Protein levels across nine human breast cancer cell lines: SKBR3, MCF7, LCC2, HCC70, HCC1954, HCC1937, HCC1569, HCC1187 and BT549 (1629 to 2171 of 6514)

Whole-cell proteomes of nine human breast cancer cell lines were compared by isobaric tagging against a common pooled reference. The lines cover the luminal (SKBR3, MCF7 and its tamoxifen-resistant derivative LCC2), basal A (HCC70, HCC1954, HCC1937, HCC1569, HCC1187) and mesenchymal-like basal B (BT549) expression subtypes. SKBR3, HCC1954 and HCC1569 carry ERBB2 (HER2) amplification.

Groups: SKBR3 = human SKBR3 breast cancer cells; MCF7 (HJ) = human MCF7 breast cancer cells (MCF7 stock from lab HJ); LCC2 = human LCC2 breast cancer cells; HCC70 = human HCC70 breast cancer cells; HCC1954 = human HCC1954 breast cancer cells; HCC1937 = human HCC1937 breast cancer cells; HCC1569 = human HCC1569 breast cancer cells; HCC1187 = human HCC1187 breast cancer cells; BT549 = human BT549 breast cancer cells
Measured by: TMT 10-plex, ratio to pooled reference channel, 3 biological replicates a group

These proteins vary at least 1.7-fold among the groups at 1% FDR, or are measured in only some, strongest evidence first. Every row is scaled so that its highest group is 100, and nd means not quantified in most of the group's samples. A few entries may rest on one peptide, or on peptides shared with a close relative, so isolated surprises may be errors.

gene	SKBR3	MCF7 (HJ)	LCC2	HCC70	HCC1954	HCC1937	HCC1569	HCC1187	BT549
FAHD1	81	56	100	49	56	38	37	33	43
FOXO3	29	100	49	51	71	93	43	86	37
TSC22D3	60	100	64	96	32	37	30	27	29
SLC25A30	100	59	80	33	85	18	28	26	95
TRIM24	45	68	48	43	45	34	38	100	35
CD99L2	31	22	17	22	23	21	46	34	100
DSE	22	22	28	48	24	100	62	45	47
CAP2	81	46	80	36	48	74	90	93	100
HMGN2	34	84	54	100	49	51	46	62	74
RRM1	74	54	100	36	58	50	37	59	43
KLF5	35	39	26	100	89	95	65	31	49
CLYBL	100	53	53	28	36	37	83	80	69
TNKS1BP1	80	36	43	57	64	56	43	100	50
RABGAP1L	100	43	51	51	35	63	47	60	50
PRODH	100	26	38	23	24	25	22	26	25
LYST	27	36	30	54	60	69	54	41	100
CTSB	44	52	32	46	54	72	81	34	100
ANKRD2	39	22	21	23	37	100	24	32	21
HSD17B8	79	78	80	23	54	100	18	23	17
GLB1	73	65	61	55	56	53	100	54	33
LMAN1	45	37	35	50	33	36	100	42	60
SAAL1	69	58	65	35	65	58	69	100	46
ATP7A	38	40	33	100	55	33	34	49	49
IGFBP6	10	13	16	19	14	100	15	18	16
ADAMTS12	28	29	26	28	26	100	45	69	95
FOSL1	16	14	18	22	79	93	25	24	100
ARHGEF40	28	32	30	51	70	45	100	62	54
BACC1	21	100	65	58	31	49	60	55	54
VWA8	100	48	55	55	46	47	48	55	35
SLFN5	30	73	50	68	100	58	42	38	48
ITPR1	58	33	43	72	36	40	63	35	100
GCHFR	18	21	21	100	20	25	20	22	25
CALCOCO2	31	68	50	42	48	61	38	44	100
APOL2	93	30	51	96	52	61	60	39	100
SNTB1	90	27	38	33	30	32	29	100	47
FHIT	100	33	80	26	32	32	33	47	41
MAN1A1	22	46	23	33	27	25	38	40	100
TWSG1	27	30	29	45	54	100	50	79	85
IRGQ	100	52	50	37	70	47	35	64	43
MMP15	50	53	43	100	41	44	26	34	32
ZNHIT6	42	36	53	55	51	100	42	44	49
TPM1	59	61	36	48	76	54	46	100	43
PFKFB2	100	37	36	65	64	80	67	40	35
COL1A1	17	17	17	17	18	15	18	18	100
MST1R	52	28	27	65	78	100	30	31	33
MMAB	84	79	100	77	42	67	37	47	52
BAG4	37	51	47	33	43	46	100	64	72
TGFB1	23	42	100	29	40	31	55	23	68
PPM1E	25	86	100	27	30	26	28	36	61
TM7SF2	60	100	44	54	25	34	24	61	25
RAVER2	31	54	58	92	47	60	44	100	41
AGPAT3	46	55	38	48	40	40	29	100	39
FLOT1	45	81	69	100	85	64	77	37	66
CHD1L	51	64	59	60	61	33	53	100	55
OAF	34	22	20	49	33	59	100	77	65
QPRT	100	36	34	99	33	37	59	29	48
D2HGDH	29	100	86	32	28	36	70	26	26
WWC2	100	35	52	36	56	72	74	34	91
PANX1	34	34	30	45	71	80	79	100	80
RBKS	100	68	72	78	43	72	70	28	48
ZNF512B	59	100	42	64	36	57	61	50	39
CMAS	52	55	64	100	35	76	53	69	46
KBTBD6	46	32	100	28	35	28	36	26	34
SLC38A1	59	67	66	44	54	51	32	37	100
CTSA	67	34	34	30	36	32	100	31	28
CBLB	28	63	39	100	66	35	47	39	46
SYK	56	54	75	30	100	46	27	53	29
DNM1	27	53	42	55	27	33	100	44	31
AKT1	56	100	92	49	43	38	41	64	45
C1orf226	31	100	58	59	31	93	49	49	42
TNS1	59	26	40	48	27	43	100	43	27
PCTP	30	100	45	63	66	50	51	33	27
DCTD	26	25	33	38	37	100	76	24	44
MATN2	33	32	35	41	44	100	81	39	65
CRYBG3	42	26	22	100	47	39	37	44	43
OAS1	22	25	39	35	27	69	27	100	82
DLX3	100	45	50	27	23	25	32	25	23
ACSL3	100	35	43	70	68	68	80	80	62
EFNB3	18	39	41	21	24	29	34	55	100
PDK1	38	34	49	45	35	43	100	34	62
LHPP	74	67	64	100	48	74	96	39	35
COLGALT1	49	38	38	76	63	72	88	69	100
DHRS3	70	36	32	100	91	80	93	52	90
STAT3	100	37	46	55	68	71	43	77	67
G6PD	100	97	94	65	68	39	42	42	50
HMGCS1	35	47	40	50	70	100	67	65	59
OBI1	60	35	43	51	63	100	69	45	53
PEX6	100	34	39	77	49	70	44	59	47
MGP	13	11	27	33	15	15	31	100	16
APLF	13	27	17	23	52	36	85	100	70
PRPSAP1	47	57	60	54	47	45	100	41	36
LIN7A	28	100	86	29	28	29	23	35	25
CEP55	35	51	57	46	68	52	52	49	100
TMEM45B	62	53	43	47	50	100	30	27	23
APPBP2	33	89	100	35	43	36	29	35	32
FLRT3	21	100	23	60	94	25	31	32	37
ACOX1	100	45	53	58	61	47	48	50	35
PAPSS1	37	52	44	50	42	42	100	71	39
ALOX5	16	33	17	50	33	100	23	74	21
PLSCR1	30	31	38	100	58	75	45	66	72
BAIAP2L1	84	40	40	97	85	65	100	81	41
SLC4A11	69	27	33	59	46	100	59	50	37
L2HGDH	58	89	100	77	59	59	35	44	43
RRAS2	41	35	37	40	52	62	49	76	100
EFHD2	51	50	37	100	56	88	70	51	65
MAPK3	62	100	58	74	48	53	50	41	34
ZNF250	40	59	44	38	29	53	53	100	47
POLR3G	62	29	51	38	50	32	100	36	67
PLAA	54	45	38	79	40	57	43	68	100
FRMD4A	50	35	37	40	37	44	78	100	100
NCOA3	64	100	87	42	62	46	38	41	43
DLAT	100	36	43	56	45	49	58	60	50
GNG11	25	19	20	20	25	20	30	47	100
SHTN1	100	92	83	79	63	50	47	59	38
CHID1	100	63	47	38	43	50	88	43	64
SLC6A6	28	46	100	42	76	53	38	43	82
OXSR1	100	48	46	38	55	47	42	37	62
TMCO4	52	26	33	100	46	48	83	54	33
ULBP2	17	31	34	51	100	47	36	18	17
PRAF2	40	44	45	31	36	25	29	33	100
BCL10	47	42	42	52	45	41	31	36	100
KSR1	52	40	29	43	53	45	41	50	100
TBX2	22	100	69	26	24	24	24	24	21
AP3B2	30	28	26	30	28	35	100	90	29
ACE	17	17	25	100	18	40	32	25	27
BLVRA	87	100	83	100	50	51	39	68	47
SH2D4A	100	47	44	33	67	72	30	46	36
AMOTL1	77	32	43	42	100	83	40	78	50
RAB30	44	100	53	37	43	27	29	28	50
EOGT	28	33	35	52	41	48	74	33	100
ANKRD22	46	37	42	89	91	100	34	68	29
PFN2	37	68	93	100	41	39	78	72	80
RAB27A	27	30	45	100	45	45	65	31	30
IL1RN	16	14	13	51	100	75	22	20	14
CBX2	66	36	43	37	40	32	58	100	37
TCF7L2	37	24	26	39	35	24	100	64	23
MYO18A	100	42	39	70	83	90	52	75	40
PPM1F	32	29	34	38	52	43	100	37	46
ASAP3	36	36	37	100	28	43	35	44	30
SRC	42	34	32	30	43	32	100	47	48
TIGAR	69	70	56	51	99	100	48	28	57
ARL15	68	78	85	24	53	43	52	45	100
RTKN	100	33	79	48	44	69	76	76	31
ACADSB	36	77	100	44	45	81	80	33	31
BPGM	31	32	33	61	42	42	41	100	77
CDV3	41	45	100	44	53	54	48	35	43
COMT	100	41	77	54	43	44	51	33	34
ALDOA	80	100	82	67	53	63	45	37	48
RBBP9	74	56	51	50	31	36	100	46	37
CUTC	52	35	33	35	48	33	45	34	100
KCT2	29	50	50	40	52	53	94	96	100
CD47	38	57	49	100	64	62	43	78	88
GMPR	87	91	100	26	37	29	28	38	78
ATP13A3	37	34	47	53	66	100	35	34	41
DLGAP4	100	45	59	38	37	46	82	56	67
ADD1	35	50	56	77	43	46	68	100	32
MTMR12	68	43	40	58	50	49	100	37	46
ARHGAP21	38	43	38	100	60	75	75	74	80
ERO1B	33	26	22	19	21	29	100	30	35
MSL1	100	52	54	41	42	38	57	47	37
ZMYM2	46	82	80	49	39	44	49	100	47
ZNRF2	52	32	30	100	49	35	41	33	39
LANCL1	100	65	73	47	41	43	68	51	34
NHS	17	40	26	54	100	54	27	62	27
ZDHHC9	26	27	34	22	41	31	26	30	100
ENDOD1	43	53	32	77	80	51	100	37	37
ITPKC	100	52	58	56	81	52	51	42	35
SYT7	99	78	55	62	39	42	40	100	28
NAPEPLD	48	100	61	87	37	39	46	36	48
SAPCD2	59	72	52	59	72	55	32	100	33
DEPTOR	35	100	35	39	24	24	33	27	23
FAM111A	60	46	57	61	100	69	37	43	52
GALNT1	50	50	31	72	79	48	56	100	65
SRPX	15	15	12	14	16	16	100	12	15
DYNLL2	33	100	61	47	61	53	40	46	33
ACSS2	100	38	45	93	45	71	63	61	44
MAGI3	82	51	65	100	60	54	48	37	60
ERC1	47	38	37	59	58	100	50	64	66
LTBP1	93	36	61	57	45	35	61	34	100
FAM3C	88	36	37	100	90	53	57	39	50
ERG28	36	41	27	100	27	37	63	56	46
KALRN	19	100	58	51	32	22	47	31	24
ARMCX6	20	100	30	40	24	31	50	34	53
FDPS	43	52	39	89	52	42	100	83	61
NCALD	100	45	34	55	36	34	28	61	66
DHRSX	93	67	55	30	95	63	100	37	61
KLC4	42	54	38	61	37	53	100	44	36
TMTC3	82	80	100	58	46	52	50	36	53
TPRN	100	69	38	41	49	47	36	41	40
EPB41L5	70	100	73	81	55	50	63	54	34
NRIP1	37	100	47	55	76	66	55	47	31
CST6	21	15	14	25	18	100	16	23	17
LY6K	13	10	11	18	53	11	18	11	100
IFI30	100	20	46	47	34	30	22	29	18
BAG3	50	75	100	61	70	56	39	37	57
PKN1	66	100	84	41	62	73	36	48	52
PLOD2	34	57	50	66	58	90	89	33	100
MYO1C	100	48	51	53	46	62	52	37	83
CKB	72	36	100	99	38	47	27	47	48
ZDHHC5	58	39	41	81	74	100	57	99	80
APEH	100	50	56	51	59	61	41	37	46
SEC14L1	100	61	84	35	79	52	47	40	60
NUDT12	58	72	100	41	39	32	53	36	49
CADM4	45	55	39	100	49	69	31	91	56
ATP6V1H	100	59	51	52	36	59	48	64	67
SLC20A2	29	30	32	29	100	60	48	54	50
PACSIN3	38	72	75	74	78	64	100	43	56
FN3K	31	65	36	39	34	44	44	100	53
HINT2	45	54	36	100	35	59	31	42	52
ATP11B	34	54	51	100	68	80	40	52	45
CASZ1	100	61	69	89	53	44	39	99	39
EPCAM	66	65	100	61	95	83	53	45	30
MLKL	38	29	100	31	38	85	38	48	26
NT5C2	44	100	35	62	64	64	48	59	60
TYMP	57	26	25	100	35	38	44	95	57
CLSTN3	43	29	31	26	32	35	20	100	40
RP2	62	33	51	33	87	42	56	51	100
ELF1	41	100	74	53	55	51	35	69	30
SIL1	37	61	37	47	35	49	85	40	100
CBR3	85	42	56	100	84	51	38	75	88
MTMR9	44	62	56	30	42	41	43	56	100
NFKB2	64	38	42	59	69	52	62	96	100
SYDE1	31	20	23	29	30	36	30	27	100
KPNA2	77	52	73	37	100	58	40	55	51
WIPF2	100	38	40	45	47	44	39	42	34
NDFIP2	26	19	24	30	43	52	23	22	100
MEAK7	47	46	45	93	96	100	55	38	41
PPM1H	100	93	73	32	38	42	30	58	52
GPAT4	35	32	37	29	46	52	100	37	98
MAU2	70	73	44	100	72	72	31	83	70
CSDE1	53	61	100	48	60	49	46	39	37
EPS15L1	45	100	65	57	49	49	37	54	42
RDX	65	100	38	58	41	55	70	85	60
PRRX2	22	23	42	45	27	40	100	15	71
POFUT2	27	34	26	38	35	35	100	37	63
ADA	34	38	38	100	50	69	74	98	36
SPTBN2	97	76	72	71	57	63	49	100	38
HSBP1	35	86	100	51	64	59	39	39	47
AGRN	52	44	38	100	58	65	92	59	48
PTPRG	27	46	28	67	25	33	42	27	100
STAT5B	100	55	62	37	67	38	40	81	37
CD81	51	54	43	29	48	47	100	64	89
SREBF1	100	47	55	36	41	44	53	56	71
CDR2L	100	34	45	51	51	49	37	44	33
TANC2	48	100	56	42	85	32	40	30	39
TRAM2	27	32	33	31	39	34	55	23	100
ERO1A	39	63	54	100	82	73	50	42	78
ADIPOR2	100	36	41	22	37	27	23	29	22
SIRT1	55	58	56	35	49	42	59	56	100
HMGCL	34	73	49	100	45	55	38	38	49
ROMO1	100	57	63	28	28	35	73	30	26
DAAM1	81	78	100	72	63	61	36	58	56
CCND1	36	83	59	36	100	74	29	41	28
MPP1	33	23	27	33	31	55	100	72	88
ADCY9	59	100	84	78	43	53	53	30	66
SPRY2	25	24	24	37	48	40	23	23	100
OSCP1	51	100	53	46	49	36	52	33	64
CSTB	34	42	32	62	34	59	46	52	100
PRLR	44	36	69	38	31	25	23	35	100
GFM1	83	51	58	51	53	100	82	38	55
DTD1	62	74	65	39	40	32	100	49	44
DEF6	47	66	62	100	57	70	49	32	36
SLC2A4RG	52	85	54	60	32	30	100	46	31
CETN2	44	100	63	55	51	36	40	41	64
SMURF2	34	56	49	31	67	51	33	33	100
PPM1L	100	74	50	80	40	40	75	87	31
PEX11A	100	54	36	66	39	31	30	27	20
NCOA7	41	48	53	100	99	100	46	57	82
HIP1R	100	99	88	84	89	71	57	88	38
FKBP9	43	51	38	67	42	59	100	47	67
TRERF1	25	65	100	94	54	38	49	22	59
CAMSAP3	54	52	59	50	56	49	81	100	31
FAM174B	28	67	49	100	45	48	17	15	14
AKR1A1	100	50	47	81	55	49	40	97	48
C6orf132	52	41	49	58	67	100	29	75	27
TMEM134	55	100	58	62	34	62	51	48	27
PIP4K2A	33	100	34	64	49	44	44	37	71
SHROOM3	77	44	41	65	100	70	67	39	45
MISP	100	59	46	36	75	79	30	30	27
VAPB	100	84	56	54	71	55	52	42	38
PRKD1	24	52	45	31	26	34	39	100	33
ARHGEF26	75	49	56	42	35	31	100	41	32
RNPEP	100	54	51	93	60	50	45	61	39
PLD6	34	38	54	19	32	32	68	25	100
SMAD4	26	38	37	50	38	36	61	100	52
GALC	27	100	59	35	37	56	52	52	32
SRGAP3	85	26	44	52	100	41	41	37	36
TRIM38	46	36	44	86	64	73	72	100	33
ADGRE5	58	31	31	99	52	100	36	31	39
NAB1	37	33	48	90	46	89	100	63	46
KDM3A	37	51	79	42	48	41	100	36	47
THTPA	97	65	100	54	57	56	34	39	62
ELF3	55	46	34	87	100	55	50	75	36
CPNE1	73	49	52	52	29	100	54	55	74
PGD	48	59	43	100	54	47	40	100	73
LACTB	49	100	48	45	47	51	35	41	81
PTPN13	67	42	46	56	100	84	50	34	36
DIAPH2	37	92	44	100	84	79	52	93	88
MB21D2	62	81	50	49	60	100	32	50	91
ANKH	26	23	25	23	27	24	33	100	49
SNX9	38	40	42	37	62	36	46	46	100
ELFN2	76	17	34	31	39	49	20	17	100
KLHL7	48	28	32	42	44	59	49	100	55
HMGN4	35	55	77	63	47	51	48	100	85
HIP1	41	69	36	43	46	36	39	100	43
CTNNB1	40	59	59	99	100	97	77	85	94
GPATCH4	100	41	67	37	90	85	63	53	67
ELOVL7	37	75	58	22	23	87	31	100	54
DTWD1	30	100	86	36	43	40	37	27	31
HDAC10	37	55	71	100	39	69	61	26	30
VANGL1	46	100	83	86	83	56	40	55	85
ZNF649	37	24	25	72	38	88	60	100	82
FAM21B	80	46	90	21	29	24	18	17	100
CEP170B	42	53	50	76	68	72	38	100	42
ZHX1	100	47	52	49	39	53	81	43	40
HMBOX1	39	44	42	28	28	25	50	100	68
SLC9A6	40	53	31	51	45	73	43	60	100
SWAP70	100	42	38	52	70	49	64	55	57
SGSM3	100	57	62	51	41	37	32	35	32
ACAD11	49	79	39	42	31	52	55	32	100
SCML2	83	46	99	30	46	32	100	50	59
GLCCI1	62	100	48	49	49	47	57	47	32
FKBP5	54	86	68	88	62	77	72	100	35
HEBP2	100	80	53	78	75	51	68	43	39
HYCC1	25	28	34	51	100	73	45	93	87
NRAS	26	100	67	42	35	47	23	27	59
CHCHD5	24	77	100	27	38	31	25	25	35
KDM4C	49	43	51	73	100	34	54	49	52
IKBKE	30	22	24	49	40	50	78	100	29
GM2A	100	42	38	49	69	45	78	43	41
PRPH	15	15	14	15	16	20	41	15	100
RAB17	100	61	60	35	46	33	32	56	25
PARVB	38	34	87	28	37	63	100	45	81
PCDH1	44	55	43	80	89	100	33	45	40
APBB2	35	66	29	63	41	100	43	34	73
FUT11	29	55	30	55	27	32	49	90	100
FN1	35	24	24	35	50	75	100	46	81
NSDHL	40	64	45	97	59	52	63	80	100
HMGA1	39	38	41	77	100	96	46	37	55
MINPP1	36	55	67	64	58	32	100	62	82
KIF16B	100	60	60	61	42	46	91	38	49
C15orf40	50	82	90	57	43	38	100	27	42
PIBF1	43	38	40	45	41	62	43	46	100
RARA	100	85	77	38	41	29	43	41	25
PPP2R3A	43	44	39	100	62	96	81	53	70
HSPA5	55	53	39	62	54	68	98	68	100
ANKRD50	38	100	47	54	54	48	47	42	63
RARG	50	100	59	62	53	43	50	66	32
ACTG1	23	38	24	27	100	38	34	86	42
PMEPA1	55	36	23	26	100	39	25	25	42
SEMA4B	36	55	40	52	39	39	39	31	100
QSER1	49	42	55	38	74	50	67	100	51
PTX3	18	16	18	20	18	40	65	100	48
RASA3	92	43	36	45	35	52	41	33	100
SGCE	40	25	28	25	38	28	64	23	100
ITPRID2	56	63	49	77	87	100	74	40	41
MAGED2	59	100	73	44	49	40	82	51	74
MBOAT7	43	88	50	100	71	84	38	60	60
HOMER2	44	70	42	53	32	30	37	100	25
PTRH2	43	100	76	35	42	39	45	57	36
CASP3	61	35	31	68	69	97	80	94	100
GAREM1	54	57	29	100	72	36	39	36	24
APPL2	72	100	78	86	55	61	75	45	39
HPDL	100	65	99	48	33	59	43	49	35
ELMO3	28	54	69	100	32	87	47	31	33
NUP210	76	80	100	68	62	80	34	66	59
TFEB	66	34	65	100	31	68	50	34	33
PARD6B	42	84	100	35	34	37	34	29	32
QNG1	48	100	89	66	62	81	79	37	55
CLDN3	43	100	68	65	28	33	26	22	18
SYNGR1	65	33	49	77	34	51	100	39	58
SLC6A15	57	25	25	31	23	31	100	30	78
ADH1C	17	17	11	100	14	21	16	11	15
MUC16	91	44	34	98	100	79	40	37	35
WTAP	38	43	45	42	48	45	56	55	100
PLEKHA6	79	61	65	78	60	87	55	100	39
URI1	51	38	40	45	51	37	100	47	38
HJURP	35	43	44	59	71	67	100	72	72
CALU	78	45	39	71	58	53	100	71	84
P2RY2	77	84	100	66	44	47	26	45	20
BCAS3	35	100	64	44	38	42	38	48	35
STMN2	40	64	52	91	53	57	44	100	89
FMO4	23	33	22	40	19	30	100	20	23
SASH1	91	68	37	49	43	46	48	100	46
FAM120C	67	93	70	41	47	33	39	100	60
UIMC1	36	49	50	47	100	50	44	35	56
BPTF	86	100	74	48	59	45	55	53	40
DCAF5	43	100	87	62	45	55	49	75	40
BPHL	33	47	53	67	45	38	38	100	40
ABCG2	26	52	28	24	51	89	28	26	100
PAN2	66	90	100	54	49	49	56	31	39
ALAD	100	59	47	48	37	42	45	32	37
FNBP1L	100	41	43	59	52	44	42	76	40
CCDC167	48	33	34	33	44	39	100	56	54
MAP2	41	96	42	84	50	37	47	58	100
DNMT3B	49	67	100	43	45	61	45	71	31
SLC25A12	100	41	41	71	48	54	73	40	49
NXN	37	46	32	58	92	41	91	100	97
RABGGTA	100	61	70	66	76	56	44	52	37
CKAP2L	39	35	40	67	100	88	59	50	77
UHRF2	40	45	40	88	100	62	43	74	71
EYA2	25	23	18	29	29	23	100	20	25
ST6GAL1	97	17	23	100	66	28	51	40	20
HMMR	35	37	49	42	60	100	46	41	67
COA5	31	70	100	31	44	46	38	32	36
TP53BP2	57	46	40	77	77	100	87	81	92
MBLAC2	47	41	54	37	42	32	54	33	100
SYNE3	29	31	46	28	37	73	69	33	100
PRKACB	37	41	39	100	49	43	37	43	51
PLCG1	42	65	86	41	44	42	100	59	58
SNAI2	13	11	11	14	15	15	100	13	19
VPS26B	78	41	42	46	39	47	68	100	56
CHMP7	53	66	57	39	46	39	55	75	100
OSBPL5	100	57	51	39	42	33	44	39	31
MAP3K6	45	40	48	100	55	47	45	34	44
B4GALT4	33	46	39	53	65	100	46	44	43
KANK2	47	59	45	66	43	72	44	33	100
MYPN	27	25	26	27	36	39	25	31	100
NID1	21	20	20	26	28	33	100	23	43
GK5	71	35	45	100	38	47	79	31	22
TMEM35B	33	48	36	80	24	57	100	49	62
PRMT6	21	100	60	30	27	29	19	21	23
TLN1	52	44	41	87	45	52	80	55	100
CTIF	63	38	38	76	59	42	100	74	78
CAMK1D	27	24	30	100	32	54	28	83	44
MCOLN1	44	30	33	41	42	53	42	68	100
XYLB	100	44	52	59	48	53	59	37	32
GLTP	100	80	89	68	41	48	48	46	46
FAM83H	84	62	46	76	47	100	42	36	36
SULF2	17	100	23	44	33	47	21	17	19
PALS2	100	39	52	52	62	60	99	69	77
ZFHX3	41	100	99	55	47	42	39	86	45
MOAP1	28	33	100	24	28	24	22	29	25
PIK3R3	74	38	38	100	52	75	42	87	49
DOCK5	75	55	45	43	64	74	83	41	100
AGMAT	23	87	76	45	31	63	100	31	42
PSMB9	31	27	30	100	76	85	54	72	60
CCDC91	35	64	100	65	46	80	65	97	70
VAMP7	42	57	45	54	43	37	33	56	100
CCNL2	100	42	41	53	76	35	28	58	66
RGS10	100	44	59	40	52	48	70	44	42
ELL2	31	28	29	46	85	60	40	37	100
CLSTN1	51	39	37	55	78	50	61	39	100
STAT5A	23	23	18	49	55	54	19	100	23
GNG7	13	24	14	16	15	31	100	15	20
KYAT3	100	39	52	59	56	50	41	38	47
TK2	41	37	33	82	82	100	48	55	79
PLBD2	77	79	75	52	48	50	100	81	36
BCORL1	34	52	100	27	60	43	55	56	88
RERG	21	34	54	48	21	21	24	100	25
RGMA	13	15	12	23	16	21	100	17	15
ETV3	45	44	52	50	75	56	61	100	29
MVK	100	57	56	62	35	44	59	59	40
SSH3	90	100	72	66	47	63	44	63	32
RELL1	36	47	35	64	55	52	100	32	53
DHX58	29	11	20	34	23	100	36	70	58
SLC12A4	33	29	32	47	70	94	49	47	100
WDR62	72	37	53	86	100	100	58	66	75
TAPBPL	23	36	26	100	33	54	69	63	57
NT5DC1	86	74	100	67	79	92	68	50	40
JAG1	30	33	23	55	100	54	36	42	37
FRMD5	31	47	51	43	96	77	42	44	100
NMNAT3	95	62	30	35	24	72	33	100	29
FMN1	100	95	83	64	76	77	57	36	39
FCHSD1	59	77	71	100	39	30	87	26	75
ITGB5	80	40	62	76	74	60	100	43	49
SH3BGRL2	34	100	72	29	46	35	24	32	26
ARHGEF39	43	30	31	100	34	42	32	33	39
CDC42BPA	97	41	50	70	65	75	96	60	100
MFSD1	39	34	35	92	34	55	69	33	100
ODF2L	33	25	34	62	53	47	33	66	100
ANO8	24	28	26	63	37	31	25	100	26
CCNE2	27	65	100	66	58	62	43	55	63
ZMAT3	68	54	42	43	45	59	100	33	62
TYMS	35	35	50	37	48	70	53	100	68
RAB11FIP1	100	99	59	72	94	84	87	81	39
BOLA1	37	96	100	44	44	34	42	49	33
UBA3	82	50	37	100	99	100	76	99	88
BSG	61	45	41	69	56	98	56	47	100
CRYL1	32	82	100	30	42	33	48	41	29
CCDC18	51	35	39	59	43	84	40	48	100
ARSA	31	20	33	37	21	29	100	27	24
PTGIS	27	28	24	31	29	98	100	67	34
HSD17B7	36	47	66	98	49	65	100	60	57
OGDHL	100	28	29	17	21	29	37	22	34
STARD13	77	33	58	46	61	66	67	36	100
MTERF1	100	47	51	35	49	35	36	41	34
FAM234B	26	24	54	26	26	30	41	100	50
NIPSNAP3A	53	69	66	100	36	55	36	89	66
MAP3K4	100	41	52	51	53	39	45	53	43
TMC6	100	29	40	37	36	39	28	26	26
FOXO1	57	34	31	57	71	53	34	100	29
APOL6	35	32	32	97	100	92	94	65	88
CBX5	39	100	69	64	59	57	44	52	54
CRACR2B	100	29	64	78	54	43	27	45	30
AHNAK	100	79	65	77	73	90	40	50	53
NUDT7	24	100	49	61	24	30	33	21	24
ADGRG6	61	65	89	70	63	49	100	32	55
PPP1R9A	88	37	83	26	45	29	31	100	75
HP1BP3	40	64	41	100	45	47	47	63	53
RAP1GAP2	57	48	49	45	100	70	35	29	63
SLC1A4	55	37	97	79	38	54	31	100	46
DYNC2H1	80	52	100	32	46	33	72	48	64
ESR1	13	100	49	20	12	13	15	10	11
CPEB4	100	27	32	60	83	85	35	28	52
NEURL1	18	21	18	26	25	100	22	19	22
RNF166	19	28	27	33	37	40	32	100	45
ACOT9	51	56	53	67	100	68	37	47	97
SMPDL3B	100	27	66	71	60	45	27	71	30
CSF1	22	20	16	28	55	70	100	82	61
ZBTB44	37	23	21	34	29	33	67	100	28
FLNB	70	54	52	50	80	100	77	40	62
XDH	22	20	21	28	75	100	26	54	30
ERLIN2	35	100	63	44	50	50	92	81	63
HMGB3	47	89	71	58	100	39	55	79	56
GPSM2	61	82	66	100	71	76	48	36	61
GCAT	45	34	39	45	41	51	100	39	41
TANGO2	100	72	54	57	35	36	38	29	32
SECTM1	26	15	16	31	41	20	32	23	100
ELAPOR2	25	100	74	25	25	24	22	44	31
WRN	60	50	67	33	44	49	77	90	100
CAST	91	83	50	100	90	80	40	46	73
OCIAD2	51	83	37	61	100	82	47	62	39
PFKL	63	100	72	68	43	49	50	67	37
PKD2	32	41	38	54	48	53	61	33	100
HSPA13	52	41	58	44	38	50	72	52	100
CASK	54	56	40	60	79	62	83	100	51
DGKE	43	75	65	42	51	51	100	33	43
TNS2	57	30	85	34	29	32	100	39	37
MAPK9	55	61	61	43	100	46	48	37	43
DNAJC30	100	46	50	33	47	36	49	37	56
TTC9	79	44	58	100	89	57	39	43	29
TSPO	55	37	43	90	47	57	100	60	63
TMC5	32	31	41	100	83	72	38	40	59
YWHAZ	39	71	58	68	100	71	66	51	59
LYSMD1	65	62	68	48	44	29	48	100	48
SEC61A2	27	31	30	27	43	27	41	67	100
PROSER2	51	51	38	56	98	100	49	49	35
MTARC2	37	48	65	41	34	72	100	39	33
SPDEF	74	36	100	23	39	22	24	26	24
MPG	41	80	100	63	45	41	53	38	48
TIMM8B	100	34	43	41	57	63	45	53	60
UBR7	46	81	100	58	49	45	38	60	49